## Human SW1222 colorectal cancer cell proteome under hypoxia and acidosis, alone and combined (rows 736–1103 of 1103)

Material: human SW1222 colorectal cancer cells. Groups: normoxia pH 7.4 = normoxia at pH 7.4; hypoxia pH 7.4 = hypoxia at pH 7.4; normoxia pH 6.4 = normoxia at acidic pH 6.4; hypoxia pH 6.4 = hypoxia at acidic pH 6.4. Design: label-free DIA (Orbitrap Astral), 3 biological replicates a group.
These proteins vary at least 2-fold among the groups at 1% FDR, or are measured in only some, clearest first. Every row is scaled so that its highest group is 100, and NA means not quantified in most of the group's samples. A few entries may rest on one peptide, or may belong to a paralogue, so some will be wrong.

gene name,description,normoxia pH 7.4,hypoxia pH 7.4,normoxia pH 6.4,hypoxia pH 6.4
HECA,Headcase protein homolog,39,44,62,100
ZBTB9,Zinc finger and BTB domain-containing protein 9,100,91,80,43
TEP1,Telomerase protein component 1,40,53,61,100
HSPA1A/HSPA1B,Heat shock 70 kDa protein 1A,40,53,72,100
MBOAT7,Membrane-bound acylglycerophosphatidylinositol O-acyltransferase MBOAT7,34,71,49,100
PGPEP1,Pyroglutamyl-peptidase 1,42,54,42,100
ATP11B,Phospholipid-transporting ATPase IF,38,61,44,100
MMADHC,Cobalamin trafficking protein CblD,95,100,55,38
PHYH,"Phytanoyl-CoA dioxygenase, peroxisomal",46,100,50,77
ZNF503,Zinc finger protein 503,70,100,46,32
CKS2,Cyclin-dependent kinases regulatory subunit 2,83,74,100,35
NEO1,Neogenin,89,78,100,38
DPP4,Dipeptidyl peptidase 4,41,100,46,100
NDUFA8,NADH dehydrogenase [ubiquinone] 1 alpha subcomplex subunit 8,35,100,87,96
ZNF281,Zinc finger protein 281,100,56,65,35
ZNF557,Zinc finger protein 557,100,52,49,32
RBP1,Retinol-binding protein 1,NA,33,56,100
ANXA3,Annexin A3,47,62,66,100
USF1,Upstream stimulatory factor 1,100,67,59,34
ITGB1BP1,Integrin beta-1-binding protein 1,100,57,83,34
ICE1,Little elongation complex subunit 1,100,67,91,35
AGPAT3,1-acyl-sn-glycerol-3-phosphate acyltransferase gamma,32,86,55,100
HMGA1,High mobility group protein HMG-I/HMG-Y,33,58,63,100
FN1,Fibronectin,42,92,52,100
SIK3,Serine/threonine-protein kinase SIK3,100,79,93,45
MT-ND2,NADH-ubiquinone oxidoreductase chain 2,37,71,62,100
ATP7A,Copper-transporting ATPase 1,47,79,66,100
AOC1,Diamine oxidase [copper-containing],51,80,45,100
CAMK1D,Calcium/calmodulin-dependent protein kinase type 1D,39,100,60,83
ITPKC,Inositol-trisphosphate 3-kinase C,52,40,57,100
ECT2,Protein ECT2,99,100,83,45
PLK1,Serine/threonine-protein kinase PLK1,99,100,83,40
SHBG,Sex hormone-binding globulin,35,49,52,100
NUF2,Kinetochore protein Nuf2,100,83,83,36
CNNM4,Metal transporter CNNM4,48,57,52,100
E4F1,Transcription factor E4F1,100,70,84,34
CTSS,Cathepsin S,44,100,40,87
TRUB1,Pseudouridylate synthase TRUB1,100,75,74,44
PLEC,Plectin,48,52,62,100
TRAF3IP2,E3 ubiquitin ligase TRAF3IP2,100,67,67,43
FPGS,"Folylpolyglutamate synthase, mitochondrial",100,72,82,46
CCDC137,Coiled-coil domain-containing protein 137,100,65,82,35
GSTA5,Glutathione S-transferase A5,36,53,47,100
CEP78,Centrosomal protein of 78 kDa,93,100,63,36
DDX54,ATP-dependent RNA helicase DDX54,100,73,81,48
ST6GAL1,"Beta-galactoside alpha-2,6-sialyltransferase 1",99,39,100,63
TCAF1,TRPM8 channel-associated factor 1,91,100,65,34
TONSL,Tonsoku-like protein,94,72,100,45
PIGU,GPI-anchor transamidase component PIGU,34,89,54,100
CHST14,Carbohydrate sulfotransferase 14,100,86,94,34
PTER,N-acetyltaurine hydrolase,46,90,92,100
L3MBTL3,Lethal(3)malignant brain tumor-like protein 3,100,92,70,38
ESYT2,Extended synaptotagmin-2,54,68,47,100
NFIL3,Nuclear factor interleukin-3-regulated protein,40,100,38,78
PRKAR1A,cAMP-dependent protein kinase type I-alpha regulatory subunit,100,67,64,46
PINX1,PIN2/TERF1-interacting telomerase inhibitor 1,100,65,91,37
HMGN2,Non-histone chromosomal protein HMG-17,35,100,71,85
SLC1A3,Excitatory amino acid transporter 1,100,80,56,34
B2M,Beta-2-microglobulin,34,71,58,100
NRIP1,Nuclear receptor-interacting protein 1,91,44,100,36
PDXK,Pyridoxal kinase,46,69,49,100
SETX,Probable helicase senataxin,100,77,84,42
PPP2R1B,Serine/threonine-protein phosphatase 2A 65 kDa regulatory subunit A beta isoform,100,76,95,44
JOSD1,Josephin-1,76,38,65,100
RAP1GAP,Rap1 GTPase-activating protein 1,46,78,58,100
COPE,Coatomer subunit epsilon,43,72,56,100
NTN4,Netrin-4,NA,36,NA,100
GDA,Guanine deaminase,40,59,63,100
BHLHE40,Class E basic helix-loop-helix protein 40,NA,50,NA,100
PELI1,E3 ubiquitin-protein ligase pellino homolog 1,82,37,87,100
MVP,Major vault protein,48,59,75,100
HSPA13,Heat shock 70 kDa protein 13,47,51,53,100
PROM2,Prominin-2,39,91,61,100
TP53BP2,Apoptosis-stimulating of p53 protein 2,100,37,51,38
A2ML1,Alpha-2-macroglobulin-like protein 1,42,83,68,100
GPATCH4,G patch domain-containing protein 4,100,54,89,43
FXYD3,FXYD domain-containing ion transport regulator 3,39,100,61,90
C4A,Complement C4-A,41,83,44,100
FMNL3,Formin-like protein 3,98,90,100,43
DOCK5,Dedicator of cytokinesis protein 5,41,52,61,100
TNRC6A,Trinucleotide repeat-containing gene 6A protein,98,53,100,45
MGA,MAX gene-associated protein,87,79,100,39
TTC12,Tetratricopeptide repeat protein 12,69,100,75,40
S100A4,Protein S100-A4,35,100,57,53
INCENP,Inner centromere protein,100,79,97,41
NPM3,Nucleoplasmin-3,100,53,74,36
EDRF1,Erythroid differentiation-related factor 1,100,67,77,43
SKI,Ski oncogene,100,46,67,42
WDHD1,WD repeat and HMG-box DNA-binding protein 1,100,70,85,48
PLEKHG6,Pleckstrin homology domain-containing family G member 6,43,53,60,100
NDOR1,NADPH-dependent diflavin oxidoreductase 1,100,59,85,45
PHLDB3,Pleckstrin homology-like domain family B member 3,43,61,52,100
LPCAT4,Lysophospholipid acyltransferase LPCAT4,43,57,58,100
GTPBP8,GTP-binding protein 8,100,67,97,42
CDK5RAP2,CDK5 regulatory subunit-associated protein 2,100,82,82,46
DLGAP4,Disks large-associated protein 4,46,51,63,100
CAMKK1,Calcium/calmodulin-dependent protein kinase kinase 1,100,72,66,40
SNUPN,Snurportin-1,100,72,69,41
SATB2,DNA-binding protein SATB2,100,70,98,43
DEGS1,Sphingolipid delta(4)-desaturase DES1,53,54,41,100
OXSR1,Serine/threonine-protein kinase OSR1,45,88,50,100
POLR2C,DNA-directed RNA polymerase II subunit RPB3,100,58,80,37
TPM2,Tropomyosin beta chain,NA,46,54,100
ARL2BP,ADP-ribosylation factor-like protein 2-binding protein,37,87,80,100
PSME3,Proteasome activator complex subunit 3,100,63,67,43
TRIM37,E3 ubiquitin-protein ligase TRIM37,100,73,90,39
SLC30A6,Zinc transporter 6,42,76,52,100
MAT1A,S-adenosylmethionine synthase isoform type-1,NA,43,37,100
CEP57,Centrosomal protein of 57 kDa,92,64,100,35
CCNB1,G2/mitotic-specific cyclin-B1,100,94,59,44
DLX5,Homeobox protein DLX-5,44,100,79,37
MTRR,Methionine synthase reductase,100,88,91,47
DNLZ,DNL-type zinc finger protein,100,47,45,43
JMJD8,JmjC domain-containing protein 8,40,100,88,NA
TYSND1,Peroxisomal leader peptide-processing protease,100,89,94,46
NAF1,H/ACA ribonucleoprotein complex non-core subunit NAF1,70,77,100,38
WDR74,WD repeat-containing protein 74,97,71,100,47
CNTN1,Contactin-1,41,56,57,100
THAP11,THAP domain-containing protein 11,100,82,88,49
HGD,"Homogentisate 1,2-dioxygenase",43,81,68,100
POLR1D,DNA-directed RNA polymerases I and III subunit RPAC2,100,50,75,35
RNF167,E3 ubiquitin-protein ligase RNF167,100,68,45,39
PEX5,Peroxisomal targeting signal 1 receptor,100,64,73,38
APAF1,Apoptotic protease-activating factor 1,48,100,36,89
ACAD10,Acyl-CoA dehydrogenase family member 10,47,90,57,100
VRK2,Serine/threonine-protein kinase VRK2,100,83,60,45
PROSER1,Proline and serine-rich protein 1,100,78,89,40
CDC123,Translation initiation factor eIF2 assembly protein,100,76,72,46
FKBP10,Peptidyl-prolyl cis-trans isomerase FKBP10,100,80,59,42
FAIM,Fas apoptotic inhibitory molecule 1,100,55,66,42
TAF9B,Transcription initiation factor TFIID subunit 9B,100,45,78,42
C1orf198,Uncharacterized protein C1orf198,84,58,100,36
LYSMD2,LysM and putative peptidoglycan-binding domain-containing protein 2,94,56,100,37
NRCAM,Neuronal cell adhesion molecule,100,77,87,44
RPS17,Small ribosomal subunit protein eS17,100,38,48,37
CEP55,Centrosomal protein of 55 kDa,78,77,100,47
ARHGEF19,Rho guanine nucleotide exchange factor 19,97,100,67,38
TMEM94,Transmembrane protein 94,43,100,50,99
SELENON,Selenoprotein N,98,87,100,38
GAMT,Guanidinoacetate N-methyltransferase,67,100,85,44
ZNF91,Zinc finger protein 91,100,77,75,36
HMCES,Abasic site processing protein HMCES,97,85,100,48
TICRR,Treslin,89,90,100,44
TM9SF3,Transmembrane 9 superfamily member 3,42,75,46,100
MAGED1,Melanoma-associated antigen D1,86,100,60,40
IRF2BP1,Interferon regulatory factor 2-binding protein 1,100,73,72,42
BCL10,B-cell lymphoma/leukemia 10,48,74,62,100
SMAD3,Mothers against decapentaplegic homolog 3,41,55,45,100
BCL3,B-cell lymphoma 3 protein,46,52,58,100
TMEM186,Transmembrane protein 186,42,70,58,100
MYOF,Myoferlin,46,66,51,100
RABAC1,Prenylated Rab acceptor protein 1,76,65,47,100
GEN1,Flap endonuclease GEN homolog 1,87,82,100,44
MAX,Protein max,63,75,100,40
CDK16,Cyclin-dependent kinase 16,46,48,52,100
AKAP11,A-kinase anchor protein 11,100,67,75,44
SLC39A14,Metal cation symporter ZIP14,100,68,87,40
POLE,DNA polymerase epsilon catalytic subunit A,100,92,80,50
RPL7L1,Ribosomal protein uL30-like,100,75,81,49
MPP1,55 kDa erythrocyte membrane protein,100,78,65,47
SAT2,Thialysine N-epsilon-acetyltransferase,57,39,71,100
WRAP53,Telomerase Cajal body protein 1,100,65,76,40
ZBTB24,Zinc finger and BTB domain-containing protein 24,100,80,90,45
TRADD,Tumor necrosis factor receptor type 1-associated DEATH domain protein,48,72,55,100
ARFIP2,Arfaptin-2,43,58,54,100
MCEE,"Methylmalonyl-CoA epimerase, mitochondrial",48,65,56,100
ZNF654,Zinc finger protein 654,41,100,46,91
SEMA5A,Semaphorin-5A,48,48,64,100
GADD45GIP1,Large ribosomal subunit protein mL64,100,46,79,39
ZNF280D,Zinc finger protein 280D,100,65,75,40
TAF1C,TATA box-binding protein-associated factor RNA polymerase I subunit C,94,59,100,43
ACADVL,"Very long-chain specific acyl-CoA dehydrogenase, mitochondrial",44,60,52,100
PSMC3IP,Homologous-pairing protein 2 homolog,100,61,88,39
FSD1L,FSD1-like protein,83,72,100,43
MYO18A,Unconventional myosin-XVIIIa,48,53,82,100
PDIA5,Protein disulfide-isomerase A5,49,63,55,100
GYG1,Glycogenin-1,93,48,100,51
RADX,RPA-related protein RADX,100,61,46,NA
DLX6,Homeobox protein DLX-6,82,100,70,43
PATZ1,"POZ-, AT hook-, and zinc finger-containing protein 1",100,91,76,49
KHNYN,Protein KHNYN,41,60,45,100
IL1R2,Interleukin-1 receptor type 2,48,46,62,100
ARF4,ADP-ribosylation factor 4,43,64,53,100
PCMTD1,Protein-L-isoaspartate O-methyltransferase domain-containing protein 1,41,73,74,100
NCAPH2,Condensin-2 complex subunit H2,98,73,100,45
MGAT1,"Alpha-1,3-mannosyl-glycoprotein 2-beta-N-acetylglucosaminyltransferase",43,49,53,100
LMTK2,Serine/threonine-protein kinase LMTK2,49,63,65,100
OBI1,ORC ubiquitin ligase 1,94,75,100,42
SRPK1,SRSF protein kinase 1,100,67,97,49
PPIF,"Peptidyl-prolyl cis-trans isomerase F, mitochondrial",100,43,50,44
HELZ2,3'-5' exoribonuclease HELZ2,43,48,44,100
ESPL1,Separin,94,100,70,42
KRCC1,Lysine-rich coiled-coil protein 1,39,100,46,47
ROR1,Inactive tyrosine-protein kinase transmembrane receptor ROR1,100,66,66,45
DOHH,Deoxyhypusine hydroxylase,84,43,100,58
MAP7D3,MAP7 domain-containing protein 3,99,67,100,41
SCARB2,Lysosome membrane protein 2,44,72,51,100
TUBD1,Tubulin delta chain,100,48,74,39
DGCR2,Integral membrane protein DGCR2/IDD,100,62,61,40
ALG12,"Dol-P-Man:Man(7)GlcNAc(2)-PP-Dol alpha-1,6-mannosyltransferase",42,73,53,100
TNFRSF1B,Tumor necrosis factor receptor superfamily member 1B,100,39,70,68
PHAX,Phosphorylated adapter RNA export protein,100,63,95,41
MTCL1,Microtubule cross-linking factor 1,80,60,100,44
RAB9A,Ras-related protein Rab-9A,49,69,70,100
COQ5,"2-methoxy-6-polyprenyl-1,4-benzoquinol methylase, mitochondrial",42,62,61,100
DUSP9,Dual specificity protein phosphatase 9,43,100,48,64
PKN1,Serine/threonine-protein kinase N1,100,78,74,49
POLR1C,DNA-directed RNA polymerases I and III subunit RPAC1,100,55,78,42
OAS1,2'-5'-oligoadenylate synthase 1,51,100,42,94
NELL2,Protein kinase C-binding protein NELL2,100,74,58,46
PTAR1,Protein prenyltransferase alpha subunit repeat-containing protein 1,100,75,86,50
POLR2E,"DNA-directed RNA polymerases I, II, and III subunit RPABC1",100,70,68,46
AOC3,Amine oxidase [copper-containing] 3,41,69,60,100
ZNF706,Zinc finger protein 706,100,46,77,44
ANKRD26,Ankyrin repeat domain-containing protein 26,99,81,100,45
SLIRP,"SRA stem-loop-interacting RNA-binding protein, mitochondrial",100,54,86,43
PNPLA2,Patatin-like phospholipase domain-containing protein 2,46,45,43,100
ACTL8,Actin-like protein 8,100,88,55,48
ME1,NADP-dependent malic enzyme,45,63,78,100
BMP7,Bone morphogenetic protein 7,44,60,50,100
TUBB2A,Tubulin beta-2A chain,49,63,68,100
ADH1C,Alcohol dehydrogenase 1C,58,49,100,88
BMP2K,BMP-2-inducible protein kinase,100,70,81,43
RFWD3,E3 ubiquitin-protein ligase RFWD3,100,79,88,44
BRF1,Transcription factor IIIB 90 kDa subunit,100,88,85,45
CCND1,G1/S-specific cyclin-D1,96,100,87,48
RNASEH2A,Ribonuclease H2 subunit A,100,62,80,42
RRS1,Ribosome biogenesis regulatory protein homolog,99,65,100,43
ATF7IP,Activating transcription factor 7-interacting protein 1,89,89,100,46
FHL1,Four and a half LIM domains protein 1,NA,44,52,100
ARFGEF3,Brefeldin A-inhibited guanine nucleotide-exchange protein 3,49,88,58,100
CASKIN2,Caskin-2,100,47,82,42
PRIM1,DNA primase small subunit,100,100,97,49
YIPF6,Protein YIPF6,44,55,50,100
MT-ND5,NADH-ubiquinone oxidoreductase chain 5,41,79,59,100
COTL1,Coactosin-like protein,49,76,77,100
TWNK,Twinkle mtDNA helicase,100,67,69,48
GAL3ST2,Galactose-3-O-sulfotransferase 2,96,71,100,43
DMD,Dystrophin,100,90,64,40
DTX3L,E3 ubiquitin-protein ligase DTX3L,100,64,85,50
KANK1,KN motif and ankyrin repeat domain-containing protein 1,91,65,100,45
NRBP1,Nuclear receptor-binding protein,46,67,51,100
PFKFB3,"6-phosphofructo-2-kinase/fructose-2,6-bisphosphatase 3",41,99,67,100
PLEK2,Pleckstrin-2,50,65,48,100
BCAT2,"Branched-chain-amino-acid aminotransferase, mitochondrial",45,69,58,100
ZNF106,Zinc finger protein 106,92,60,100,46
SGK2,Serine/threonine-protein kinase Sgk2,49,50,75,100
COL5A2,Collagen alpha-2(V) chain,78,100,63,41
PRXL2A,Peroxiredoxin-like 2A,43,82,43,100
TMEM63B,Mechanosensitive cation channel TMEM63B,44,61,56,100
HOMER2,Homer protein homolog 2,100,48,57,51
ASS1,Argininosuccinate synthase,45,66,58,100
ARID3A,AT-rich interactive domain-containing protein 3A,51,70,42,100
NOP16,Nucleolar protein 16,100,59,97,44
PRIM2,DNA primase large subunit,91,100,89,49
ABCB6,ATP-binding cassette sub-family B member 6,49,80,45,100
ICE2,Little elongation complex subunit 2,81,69,100,43
DERL1,Derlin-1,46,68,59,100
PRELID3B,PRELI domain containing protein 3B,88,48,100,49
TXNDC16,Thioredoxin domain-containing protein 16,98,100,99,47
CFL2,Cofilin-2,100,50,56,46
CLRN3,Clarin-3,42,100,82,65
MNX1,Motor neuron and pancreas homeobox protein 1,100,78,87,43
SLC7A6,Y+L amino acid transporter 2,97,48,100,51
OTUD5,OTU domain-containing protein 5,100,48,86,53
CDC25B,M-phase inducer phosphatase 2,100,45,73,NA
HOXC11,Homeobox protein Hox-C11,94,44,100,46
DOK1,Docking protein 1,100,53,58,43
SIDT2,SID1 transmembrane family member 2,47,78,53,100
GOLGA1,Golgin subfamily A member 1,100,76,100,44
TULP3,Tubby-related protein 3,52,42,48,100
GPR107,Protein GPR107,48,48,66,100
VAMP2,Vesicle-associated membrane protein 2,43,71,71,100
EPN2,Epsin-2,46,65,75,100
CXorf38,Uncharacterized protein CXorf38,50,53,56,100
IPPK,Inositol-pentakisphosphate 2-kinase,100,82,84,43
TMLHE,"Trimethyllysine dioxygenase, mitochondrial",47,75,58,100
ACADS,"Short-chain specific acyl-CoA dehydrogenase, mitochondrial",46,73,79,100
ABCA2,ATP-binding cassette sub-family A member 2,45,71,68,100
CD58,Lymphocyte function-associated antigen 3,48,67,71,100
SDF2,Stromal cell-derived factor 2,78,43,100,72
MOCOS,Molybdenum cofactor sulfurase,100,63,64,47
GRHL3,Grainyhead-like protein 3 homolog,51,100,45,88
COPB2,Coatomer subunit beta',47,59,45,100
RRAS,Ras-related protein R-Ras,46,60,48,100
LPGAT1,Acyl-CoA:lysophosphatidylglycerol acyltransferase 1,48,55,53,100
CLU,Clusterin,46,51,62,100
CHURC1,Protein Churchill,100,50,94,47
KLHL36,Kelch-like protein 36,49,71,75,100
RASSF3,Ras association domain-containing protein 3,53,47,59,100
KANSL3,KAT8 regulatory NSL complex subunit 3,100,61,77,44
HLTF,Helicase-like transcription factor,75,77,100,47
TBC1D9B,TBC1 domain family member 9B,57,81,50,100
MICB,MHC class I polypeptide-related sequence B,93,56,100,46
CALCOCO2,Calcium-binding and coiled-coil domain-containing protein 2,99,74,100,45
EVPL,Envoplakin,44,53,72,100
EXOSC8,Exosome complex component RRP43,100,61,71,48
FCGRT,IgG receptor FcRn large subunit p51,48,100,68,91
DMKN,Dermokine,100,54,92,44
PYGL,"Glycogen phosphorylase, liver form",57,100,49,99
PGK1,Phosphoglycerate kinase 1,65,100,47,86
LNX1,E3 ubiquitin-protein ligase LNX,88,73,100,44
IRAK2,Interleukin-1 receptor-associated kinase-like 2,100,99,99,47
SYTL2,Synaptotagmin-like protein 2,100,73,84,46
PHYHIPL,Phytanoyl-CoA hydroxylase-interacting protein-like,100,79,54,47
RETREG3,Reticulophagy regulator 3,47,76,54,100
ELMOD3,ELMO domain-containing protein 3,100,NA,43,33
NRM,Nurim,51,100,48,97
PHF19,PHD finger protein 19,100,99,76,47
TMEM131,Transmembrane protein 131,100,78,81,44
DEGS2,Sphingolipid delta(4)-desaturase/C4-monooxygenase DES2,NA,69,46,100
NFAT5,Nuclear factor of activated T-cells 5,73,48,96,100
ZNHIT2,Zinc finger HIT domain-containing protein 2,100,67,79,48
ABCC3,ATP-binding cassette sub-family C member 3,46,100,69,94
HPCAL1,Hippocalcin-like protein 1,45,97,70,100
ENTR1,Endosome-associated-trafficking regulator 1,97,63,100,44
NAP1L1,Nucleosome assembly protein 1-like 1,100,66,93,48
TMEM43,Transmembrane protein 43,59,66,48,100
IRGQ,Immunity-related GTPase family Q protein,100,69,83,46
MXI1,Max-interacting protein 1,NA,100,NA,50
ZMIZ2,Zinc finger MIZ domain-containing protein 2,100,90,79,50
LPCAT3,Lysophospholipid acyltransferase 5,47,92,80,100
TMEM208,Transmembrane protein 208,NA,77,46,100
JPH1,Junctophilin-1,100,54,78,48
GABARAPL2,Gamma-aminobutyric acid receptor-associated protein-like 2,64,48,100,74
ZNF3,Zinc finger protein 3,100,70,80,48
PRAG1,Inactive tyrosine-protein kinase PRAG1,47,45,59,100
STK3,Serine/threonine-protein kinase 3,50,71,87,100
IFT70A,Intraflagellar transport protein 70A,49,100,48,46
PARP12,Protein mono-ADP-ribosyltransferase PARP12,100,81,75,46
LRRC1,Leucine-rich repeat-containing protein 1,49,59,60,100
NDEL1,Nuclear distribution protein nudE-like 1,65,46,59,100
SARS1,"Serine--tRNA ligase, cytoplasmic",48,93,56,100
RALGPS2,Ras-specific guanine nucleotide-releasing factor RalGPS2,47,51,47,100
SUN1,SUN domain-containing protein 1,50,55,59,100
ZBED1,E3 SUMO-protein ligase ZBED1,56,100,57,49
TRIM32,E3 ubiquitin-protein ligase TRIM32,80,83,100,47
APC,Adenomatous polyposis coli protein,100,69,75,50
SETDB1,Histone-lysine N-methyltransferase SETDB1,100,84,77,48
FAF2,FAS-associated factor 2,47,74,71,100
RNASEH1,Ribonuclease H1,100,49,98,54
SLC17A5,Sialin,48,90,54,100
SLC35A2,UDP-galactose translocator,47,96,61,100
CHPF,Chondroitin sulfate synthase 2,86,100,48,67
IGLL5,Immunoglobulin lambda-like polypeptide 5,48,68,60,100
DNAAF2,Protein kintoun,81,95,100,47
ZFYVE16,Zinc finger FYVE domain-containing protein 16,92,80,100,48
MMAA,"Methylmalonic aciduria type A protein, mitochondrial",50,65,56,100
CCDC120,Coiled-coil domain-containing protein 120,48,57,51,100
SFPQ,"Splicing factor, proline- and glutamine-rich",100,64,77,47
IVNS1ABP,Influenza virus NS1A-binding protein,100,96,83,49
KDM7A,Lysine-specific demethylase 7A,87,100,47,67
RACGAP1,Rac GTPase-activating protein 1,100,69,81,50
GPX4,Phospholipid hydroperoxide glutathione peroxidase GPX4,49,75,65,100
HEPH,Hephaestin,49,100,51,97
PPCS,Phosphopantothenate--cysteine ligase,48,84,59,100
UPK2,Uroplakin-2,NA,50,NA,100
ACOX2,Peroxisomal acyl-coenzyme A oxidase 2,58,100,50,48
POC1B,POC1 centriolar protein homolog B,100,91,90,50
ZFAND1,AN1-type zinc finger protein 1,100,72,67,48
ZNF121,Zinc finger protein 121,100,65,62,49
AFMID,Kynurenine formamidase,50,56,63,100
RNF26,E3 ubiquitin-protein ligase RNF26,92,100,76,49
ULBP2,UL16-binding protein 2,72,91,50,100
SLC9A1,Sodium/hydrogen exchanger 1,49,65,54,100
SLC2A3,"Solute carrier family 2, facilitated glucose transporter member 3",NA,79,NA,100
AKR1C1,Aldo-keto reductase family 1 member C1,NA,NA,100,79
EHD2,EH domain-containing protein 2,NA,NA,NA,100